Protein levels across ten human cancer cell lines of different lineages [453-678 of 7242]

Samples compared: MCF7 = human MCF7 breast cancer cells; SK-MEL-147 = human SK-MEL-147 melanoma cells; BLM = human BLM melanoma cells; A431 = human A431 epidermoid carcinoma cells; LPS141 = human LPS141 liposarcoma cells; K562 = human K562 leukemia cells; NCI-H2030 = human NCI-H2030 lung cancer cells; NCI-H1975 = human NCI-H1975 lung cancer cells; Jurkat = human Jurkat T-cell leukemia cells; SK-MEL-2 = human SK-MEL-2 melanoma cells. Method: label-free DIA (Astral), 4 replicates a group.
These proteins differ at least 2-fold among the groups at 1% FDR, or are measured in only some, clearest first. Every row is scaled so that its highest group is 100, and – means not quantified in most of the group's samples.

symbol	protein_name	MCF7	SK-MEL-147	BLM	A431	LPS141	K562	NCI-H2030	NCI-H1975	Jurkat	SK-MEL-2
HEBP2	Heme-binding protein 2	100	29	14	68	31	90	95	28	44	8
BCR	Breakpoint cluster region protein	39	23	21	90	29	100	37	32	69	9
SLC2A1	Solute carrier family 2, facilitated glucose transporter member 1	30	72	100	32	72	24	33	57	12	40
ARRB2	Beta-arrestin-2	26	48	45	11	19	11	50	26	100	20
DLST	Dihydrolipoyllysine-residue succinyltransferase component of 2-oxoglutarate dehydrogenase complex, mitochondrial	60	47	58	100	28	26	72	42	14	56
RAB27A	Ras-related protein Rab-27A	9	11	9	13	27	100	30	22	12	39
GLIPR2	Golgi-associated plant pathogenesis-related protein 1	20	17	–	22	81	9	24	15	100	3
CA8	Carbonic anhydrase-related protein	5	–	–	–	33	84	–	–	61	100
RCN3	Reticulocalbin-3	–	–	52	–	100	4	–	10	–	4
ACADM	Medium-chain specific acyl-CoA dehydrogenase, mitochondrial	14	46	29	35	36	100	37	31	53	57
ZNF512	Zinc finger protein 512	21	59	34	35	65	100	38	10	97	40
PYCARD	Apoptosis-associated speck-like protein containing a CARD	100	–	–	6	6	8	–	1	–	–
H2BC13/H2BC5/H2BC14/…	Histone H2B type 1-L	11	13	4	26	5	100	8	10	10	5
ARID3A	AT-rich interactive domain-containing protein 3A	16	4	–	–	9	100	8	–	13	4
NF2	Merlin	17	80	48	12	45	12	24	100	20	13
GNB4	Guanine nucleotide-binding protein subunit beta-4	–	90	93	13	100	14	23	61	10	80
SLC25A4	ADP/ATP translocase 1	58	67	17	16	58	45	10	74	22	100
F11R	Junctional adhesion molecule A	81	11	–	100	20	40	47	30	10	25
LLGL2	LLGL scribble cell polarity complex component 2	100	–	–	14	–	4	5	3	–	–
MACROD1	ADP-ribose glycohydrolase MACROD1	100	17	94	35	23	88	13	73	55	33
HSD17B12	Very-long-chain 3-oxoacyl-CoA reductase	27	60	56	80	70	17	14	100	34	85
SLC30A7	Zinc transporter 7	14	20	46	100	54	9	14	27	22	81
HEBP1	Heme-binding protein 1	100	24	84	87	51	7	30	49	28	50
SCARB2	Lysosome membrane protein 2	46	25	75	29	67	12	31	36	14	100
PLD3	5'-3' exonuclease PLD3	16	10	33	20	11	31	100	22	10	15
PPFIA1	Liprin-alpha-1	21	17	15	100	45	18	19	58	19	80
EIF2D	Eukaryotic translation initiation factor 2D	47	100	38	100	60	98	83	34	54	14
ITGB3	Integrin beta-3	–	7	–	–	91	4	6	11	–	100
LEF1	Lymphoid enhancer-binding factor 1	–	6	–	–	5	3	–	–	100	10
EPCAM	Epithelial cell adhesion molecule	100	–	–	57	–	6	–	2	–	–
DUSP23	Dual specificity protein phosphatase 23	31	54	–	41	9	20	100	57	–	23
TYMS	Thymidylate synthase	6	32	58	40	100	42	53	36	36	56
SP100	Nuclear autoantigen Sp-100	14	81	100	67	58	29	10	61	23	56
IMPDH1	Inosine-5'-monophosphate dehydrogenase 1	59	27	57	69	22	80	14	100	69	68
ACTN4	Alpha-actinin-4	56	84	100	44	78	48	45	60	14	58
DHRS1	Dehydrogenase/reductase SDR family member 1	53	59	11	53	10	43	100	11	22	51
ACY1	Aminoacylase-1	17	29	15	21	13	100	31	22	13	55
EPB41L5	Band 4.1-like protein 5	100	6	–	18	11	8	10	8	7	12
HTT	Huntingtin	100	36	23	54	42	15	70	79	77	77
RASAL2	Ras GTPase-activating protein nGAP	8	–	57	65	49	–	45	100	–	89
ZNF217	Zinc finger protein 217	100	14	19	20	16	9	18	20	16	14
STX3	Syntaxin-3	33	54	24	29	56	100	24	36	7	87
TM9SF2	Transmembrane 9 superfamily member 2	41	40	26	45	100	9	27	42	27	34
ATP1A1	Sodium/potassium-transporting ATPase subunit alpha-1	25	21	17	100	43	23	20	34	15	55
REEP5	Receptor expression-enhancing protein 5	100	43	51	44	43	19	39	29	15	45
GPHN	Gephyrin	70	69	87	14	56	27	40	100	42	62
LRATD2	Protein LRATD2	100	10	19	51	6	–	64	13	8	22
GOLGA1	Golgin subfamily A member 1	100	32	77	39	51	18	59	60	13	92
PRKAR2A	cAMP-dependent protein kinase type II-alpha regulatory subunit	42	46	81	40	55	53	48	100	13	76
TCF25	Ribosome quality control complex subunit TCF25	100	21	28	15	27	14	55	36	65	26
TRIM32	E3 ubiquitin-protein ligase TRIM32	37	100	53	32	67	20	12	50	33	60
GSN	Gelsolin	91	25	13	7	26	9	22	23	5	100
GALK1	Galactokinase	100	15	15	21	24	29	23	16	32	21
FYTTD1	UAP56-interacting factor	50	57	100	63	30	79	13	54	21	24
IVNS1ABP	Influenza virus NS1A-binding protein	54	22	14	44	26	11	51	22	74	100
EIF4A2	Eukaryotic initiation factor 4A-II	15	78	33	80	100	30	27	34	56	51
HK1	Hexokinase-1	100	43	63	32	38	27	25	56	15	36
MPZL1	Myelin protein zero-like protein 1	16	29	51	77	73	68	100	43	7	35
TWF1	Twinfilin-1	100	94	72	94	74	13	55	79	14	71
CMIP	C-Maf-inducing protein	16	11	17	30	12	63	100	41	19	9
FDXR	NADPH:adrenodoxin oxidoreductase, mitochondrial	71	17	11	69	42	100	25	13	31	22
SCPEP1	Retinoid-inducible serine carboxypeptidase	39	20	28	100	59	8	40	25	45	53
PRKCD	Protein kinase C delta type	100	43	13	39	17	23	17	36	21	60
DOCK7	Dedicator of cytokinesis protein 7	33	100	71	33	45	14	37	39	16	64
CNPY4	Protein canopy homolog 4	32	46	20	19	34	11	82	96	16	100
UBE2Z	Ubiquitin-conjugating enzyme E2 Z	100	37	36	49	48	22	38	22	11	41
ANKS1A	Ankyrin repeat and SAM domain-containing protein 1A	26	13	10	15	10	19	17	25	15	100
DTD1	D-aminoacyl-tRNA deacylase 1	85	100	50	76	69	41	13	76	20	57
PEPD	Xaa-Pro dipeptidase	18	49	81	48	100	15	53	44	52	88
PPDPF	Pancreatic progenitor cell differentiation and proliferation factor	100	9	16	–	7	1	21	12	3	7
TM9SF1	Transmembrane 9 superfamily member 1	100	37	18	33	25	10	54	44	12	34
FXR1	RNA-binding protein FXR1	52	90	97	98	100	55	83	93	54	15
GMDS	GDP-mannose 4,6 dehydratase	57	26	16	100	31	22	51	53	73	46
SLC67A1	Solute carrier family 67 member A1	70	28	12	18	12	19	29	6	14	100
POR	NADPH--cytochrome P450 reductase	100	16	27	49	31	58	45	57	23	45
PTK2	Focal adhesion kinase 1	41	53	51	44	100	44	45	41	7	51
SERPINB6	Serpin B6	52	42	47	69	51	96	80	100	8	65
FN1	Fibronectin	9	16	19	7	100	11	6	11	12	36
RPS6KB2	Ribosomal protein S6 kinase beta-2	40	30	18	22	33	65	23	100	20	8
TPM1	Tropomyosin alpha-1 chain	29	23	16	17	100	5	8	30	5	12
GPX4	Phospholipid hydroperoxide glutathione peroxidase GPX4	21	31	11	18	69	19	24	100	37	38
TRIP11	Thyroid receptor-interacting protein 11	53	32	56	66	53	18	100	16	20	39
RPAP2	Putative RNA polymerase II subunit B1 CTD phosphatase RPAP2	8	11	17	100	14	19	10	15	27	12
DOCK10	Dedicator of cytokinesis protein 10	4	49	100	–	85	–	85	47	47	83
FER	Tyrosine-protein kinase Fer	9	92	28	14	34	44	9	15	14	100
SRPRA	Signal recognition particle receptor subunit alpha	33	100	91	82	72	80	46	34	16	89
ECI2	Enoyl-CoA delta isomerase 2	9	16	18	37	17	44	100	29	40	18
ITPK1	Inositol-tetrakisphosphate 1-kinase	100	23	22	46	51	15	88	9	29	61
SLC30A9	Proton-coupled zinc antiporter SLC30A9, mitochondrial	40	49	42	35	51	85	7	100	24	59
UBE4B	Ubiquitin conjugation factor E4 B	80	50	76	79	100	67	95	65	16	77
SYTL2	Synaptotagmin-like protein 2	100	16	–	–	6	–	34	5	–	19
CDC123	Translation initiation factor eIF2 assembly protein	15	59	32	100	23	28	61	24	39	22
KIF2C	Kinesin-like protein KIF2C	16	41	57	40	48	100	27	21	46	34
GCA	Grancalcin	100	11	–	40	9	–	14	18	20	24
NMD3	60S ribosomal export protein NMD3	100	32	40	35	36	37	16	29	20	39
ARHGAP29	Rho GTPase-activating protein 29	11	32	57	100	44	–	52	59	–	13
SKIC2	Superkiller complex protein 2	38	70	37	57	60	9	68	65	29	100
MYH10	Myosin-10	32	31	–	12	36	74	61	71	30	100
SEC14L2	SEC14-like protein 2	8	40	21	37	48	–	71	100	11	50
NHSL3	NHS-like protein 3	91	15	11	100	55	40	28	26	–	9
SERPINB1	Leukocyte elastase inhibitor	31	16	16	100	22	75	–	47	–	28
BMP2K	BMP-2-inducible protein kinase	6	19	36	17	19	100	7	20	33	29
PACSIN3	Protein kinase C and casein kinase substrate in neurons protein 3	79	58	33	100	23	14	33	21	16	48
RBMXL1	RNA binding motif protein, X-linked-like-1	14	77	27	100	37	37	22	27	22	73
CPNE3	Copine-3	100	37	41	63	25	16	40	40	19	19
ITGA5	Integrin alpha-5	10	81	48	59	77	68	31	100	13	11
FUCA1	Tissue alpha-L-fucosidase	100	5	–	69	31	35	31	5	53	52
UCHL3	Ubiquitin carboxyl-terminal hydrolase isozyme L3	35	71	69	84	100	58	44	49	52	12
FMNL1	Formin-like protein 1	–	9	11	27	86	42	98	–	100	–
DPP3	Dipeptidyl peptidase 3	58	20	16	27	28	16	42	100	33	18
SMAP2	Stromal membrane-associated protein 2	21	11	21	10	19	100	8	11	19	17
COL12A1	Collagen alpha-1(XII) chain	18	24	18	10	100	–	–	95	–	28
GPX8	Probable glutathione peroxidase 8	6	56	34	32	100	–	93	65	–	47
PGM3	Phosphoacetylglucosamine mutase	70	47	72	91	91	100	83	82	16	58
SRC	Proto-oncogene tyrosine-protein kinase Src	36	48	21	81	25	7	100	31	17	38
EFHD2	EF-hand domain-containing protein D2	18	19	33	100	38	19	32	23	40	16
KYAT3	Kynurenine--oxoglutarate transaminase 3	10	22	12	100	22	26	7	17	23	7
LPP	Lipoma-preferred partner	25	76	48	49	100	–	49	35	13	33
PPOX	Protoporphyrinogen oxidase	15	36	22	21	42	96	100	33	13	33
IAH1	Isoamyl acetate-hydrolyzing esterase 1 homolog	100	28	10	28	19	–	92	43	64	46
NT5DC1	5'-nucleotidase domain-containing protein 1	71	14	38	100	52	31	69	33	55	90
RAP1GAP2	Rap1 GTPase-activating protein 2	12	4	41	–	25	–	100	24	16	–
ISG20	Interferon-stimulated gene 20 kDa protein	18	18	7	4	8	–	100	2	8	35
TANC2	Protein TANC2	100	8	10	9	7	4	7	9	5	–
STXBP1	Syntaxin-binding protein 1	19	31	66	16	41	28	35	33	45	100
CDC42BPB	Serine/threonine-protein kinase MRCK beta	100	30	32	26	38	12	92	34	–	40
SNX18	Sorting nexin-18	23	30	22	21	61	13	29	33	22	100
SDCBP	Syntenin-1	10	18	23	52	100	28	29	24	15	74
RRAS2	Ras-related protein R-Ras2	10	28	53	27	26	13	8	100	8	3
PLCG1	1-phosphatidylinositol 4,5-bisphosphate phosphodiesterase gamma-1	47	43	43	17	46	21	52	22	100	58
CHORDC1	Cysteine and histidine-rich domain-containing protein 1	16	100	50	53	30	57	43	46	83	38
RRBP1	Ribosome-binding protein 1	54	38	60	58	65	17	35	100	18	69
CPOX	Oxygen-dependent coproporphyrinogen-III oxidase, mitochondrial	17	29	50	71	44	52	29	55	33	100
FLOT2	Flotillin-2	63	19	29	86	26	100	26	44	17	35
LRRC41	Leucine-rich repeat-containing protein 41	54	68	23	34	100	19	13	22	21	72
FLNB	Filamin-B	68	100	54	24	76	17	89	78	30	31
ABCD1	ATP-binding cassette sub-family D member 1	11	5	–	4	5	6	10	16	5	100
HMMR	Hyaluronan mediated motility receptor	15	33	78	57	48	100	100	32	54	64
SLC7A5	Large neutral amino acids transporter small subunit 1	17	18	37	92	86	66	38	66	92	100
SYNGR2	Synaptogyrin-2	100	13	19	48	9	23	21	7	18	18
MME	Neprilysin	5	27	72	–	82	–	–	–	–	100
LYN	Tyrosine-protein kinase Lyn	38	23	–	85	72	100	8	61	–	18
PRXL2A	Peroxiredoxin-like 2A	100	40	–	15	22	–	54	12	37	82
STXBP5	Syntaxin-binding protein 5	30	15	24	20	22	100	11	38	17	38
GPD1L	Glycerol-3-phosphate dehydrogenase 1-like protein	100	28	33	24	15	23	19	20	29	36
PBK	Lymphokine-activated killer T-cell-originated protein kinase	17	49	68	100	56	67	54	59	39	55
HMGA1	High mobility group protein HMG-I/HMG-Y	14	81	48	79	28	100	66	45	41	33
PLIN3	Perilipin-3	30	50	45	45	63	42	73	100	10	25
FDFT1	Squalene synthase	24	29	15	57	14	17	18	12	100	30
GALM	Galactose mutarotase	4	7	21	–	13	100	18	19	–	29
EPHX1	Epoxide hydrolase 1	100	17	17	16	22	21	32	96	17	28
CISD1	CDGSH iron-sulfur domain-containing protein 1	35	13	32	39	42	100	56	43	33	13
MYH9	Myosin-9	34	95	88	38	96	15	49	100	54	27
CNN2	Calponin-2	17	54	12	52	100	29	95	73	47	27
SPAG1	Sperm-associated antigen 1	42	22	35	100	60	8	80	10	10	30
TTF2	Transcription termination factor 2	29	17	18	100	27	32	25	22	62	35
PYCR2	Pyrroline-5-carboxylate reductase 2	35	23	17	44	26	100	41	34	49	36
TWSG1	Twisted gastrulation protein homolog 1	9	35	87	92	100	40	57	37	17	20
VASP	Vasodilator-stimulated phosphoprotein	50	47	64	43	50	96	100	16	20	25
FUT8	Alpha-(1,6)-fucosyltransferase	100	18	31	23	42	10	31	71	23	20
MTHFR	Methylenetetrahydrofolate reductase (NADPH)	12	9	5	8	14	100	17	–	49	14
NLN	Neurolysin, mitochondrial	41	25	42	22	19	22	100	37	22	18
SPECC1	Cytospin-B	39	27	25	44	48	17	44	100	10	71
PDIA5	Protein disulfide-isomerase A5	37	18	19	100	26	34	28	41	26	26
NAMPT	Nicotinamide phosphoribosyltransferase	32	20	28	51	18	39	18	100	19	31
MGMT	Methylated-DNA--protein-cysteine methyltransferase	100	5	–	16	–	–	–	–	56	9
TXNRD1	Thioredoxin reductase 1, cytoplasmic	18	21	40	23	40	24	100	29	27	22
FLYWCH2	FLYWCH family member 2	100	12	15	45	20	31	43	43	53	11
TNKS1BP1	182 kDa tankyrase-1-binding protein	53	64	66	89	36	34	56	100	18	18
CHCHD6	MICOS complex subunit MIC25	36	49	95	42	72	11	100	85	64	36
TRIM33	E3 ubiquitin-protein ligase TRIM33	100	23	26	76	43	41	17	25	42	98
ADAM9	Disintegrin and metalloproteinase domain-containing protein 9	34	90	48	69	39	21	57	100	9	26
PKP2	Plakophilin-2	13	5	–	100	13	4	10	–	–	–
GNAI2	Guanine nucleotide-binding protein G(i) subunit alpha-2	50	92	69	32	83	15	28	100	69	53
FLOT1	Flotillin-1	56	23	26	100	27	80	32	28	13	29
COLGALT1	Procollagen galactosyltransferase 1	21	27	32	53	78	45	67	100	17	52
PALS1	Protein PALS1	80	39	45	81	49	13	84	100	12	60
CNRIP1	CB1 cannabinoid receptor-interacting protein 1	–	100	27	–	79	–	5	–	–	–
GSS	Glutathione synthetase	39	18	31	45	27	53	100	34	26	48
ISG15	Ubiquitin-like protein ISG15	100	31	40	74	59	13	46	93	58	13
PPP2R1B	Serine/threonine-protein phosphatase 2A 65 kDa regulatory subunit A beta isoform	19	38	62	44	42	61	16	29	100	30
UCHL1	Ubiquitin carboxyl-terminal hydrolase isozyme L1	–	54	100	–	57	–	60	–	–	2
AHCYL1/AHCYL2	S-adenosylhomocysteine hydrolase-like protein 1	28	14	30	100	58	17	31	22	31	59
TMX3	Protein disulfide-isomerase TMX3	18	59	90	60	100	24	16	47	22	80
MGST1	Microsomal glutathione S-transferase 1	72	20	18	–	7	11	67	100	–	30
PRDX4	Peroxiredoxin-4	46	37	45	48	41	54	61	100	18	61
LUZP1	Leucine zipper protein 1	20	27	65	48	100	22	30	48	18	36
FAM3C	Protein FAM3C	32	35	32	100	39	15	45	94	19	60
NXN	Nucleoredoxin	9	8	–	63	57	–	8	100	25	–
ESD	S-formylglutathione hydrolase	55	100	40	45	37	86	53	18	93	39
EXD2	Exonuclease 3'-5' domain-containing protein 2	76	36	42	100	26	17	81	90	15	26
NUCB2	Nucleobindin-2	100	12	59	59	56	62	40	51	80	44
NME4	Nucleoside diphosphate kinase, mitochondrial	19	21	18	–	–	6	100	9	12	14
PREX1	Phosphatidylinositol 3,4,5-trisphosphate-dependent Rac exchanger 1 protein	100	2	1	–	3	–	–	–	1	3
MGLL	Monoglyceride lipase	22	7	16	–	100	–	39	43	5	8
STAT5B	Signal transducer and activator of transcription 5B	12	11	12	18	7	100	21	25	13	10
DOCK9	Dedicator of cytokinesis protein 9	10	13	12	27	100	13	8	13	9	16
H1-10	Histone H1.10	92	41	37	86	57	100	47	33	61	15
IPO7	Importin-7	27	76	100	56	39	25	37	69	16	69
DHCR7	7-dehydrocholesterol reductase	100	41	49	24	16	36	20	43	63	–
PFN2	Profilin-2	61	57	32	100	59	–	91	10	11	37
MEAK7	MTOR-associated protein MEAK7	28	43	96	63	30	23	100	49	9	16
DDT/DDTL	D-dopachrome decarboxylase	50	45	21	57	31	34	47	38	17	100
AFAP1	Actin filament-associated protein 1	26	29	52	32	83	–	100	29	12	14
HMCES	Abasic site processing protein HMCES	45	12	20	100	29	37	60	49	37	16
TOE1	Target of EGR1 protein 1	16	96	45	35	100	68	47	31	68	65
CGAS	Cyclic GMP-AMP synthase	7	31	34	100	8	–	–	27	–	45
LHPP	Phospholysine phosphohistidine inorganic pyrophosphate phosphatase	70	–	11	67	22	22	76	100	47	21
PITHD1	PITH domain-containing protein 1	24	14	37	25	29	100	21	22	53	31
LDHA	L-lactate dehydrogenase A chain	15	34	52	53	23	27	40	100	28	33
AHR	Aryl hydrocarbon receptor	6	8	10	13	8	–	100	51	–	12
LRRC8C	Volume-regulated anion channel subunit LRRC8C	–	23	91	60	100	19	32	–	9	21
HMBS	Porphobilinogen deaminase	17	11	7	12	9	100	12	17	21	12
EHHADH	Peroxisomal bifunctional enzyme	22	6	–	100	29	18	–	23	–	26
CARS2	Probable cysteine--tRNA ligase, mitochondrial	15	63	14	65	100	17	39	98	41	29
KPNA3	Importin subunit alpha-4	71	100	94	63	53	17	61	35	75	28
MLKL	Mixed lineage kinase domain-like protein	16	54	29	100	53	17	15	40	65	13
ZNF512B	Zinc finger protein 512B	100	41	40	6	24	22	79	24	34	19
OTUD7B	OTU domain-containing protein 7B	51	48	49	45	29	25	40	56	9	100
PLEKHO2	Pleckstrin homology domain-containing family O member 2	9	24	16	26	49	14	15	16	16	100
RIOX1	Ribosomal oxygenase 1	78	40	73	100	16	17	76	51	41	64
BDH2	Dehydrogenase/reductase SDR family member 6	8	51	17	17	34	9	10	13	100	79
WFS1	Wolframin	100	21	20	11	31	–	75	83	16	33
H6PD	GDH/6PGL endoplasmic bifunctional protein	62	24	7	82	42	17	43	100	59	53
CDC42EP1	Cdc42 effector protein 1	6	100	81	51	54	39	40	43	–	–
SMCHD1	Structural maintenance of chromosomes flexible hinge domain-containing protein 1	24	14	44	65	54	100	49	24	61	51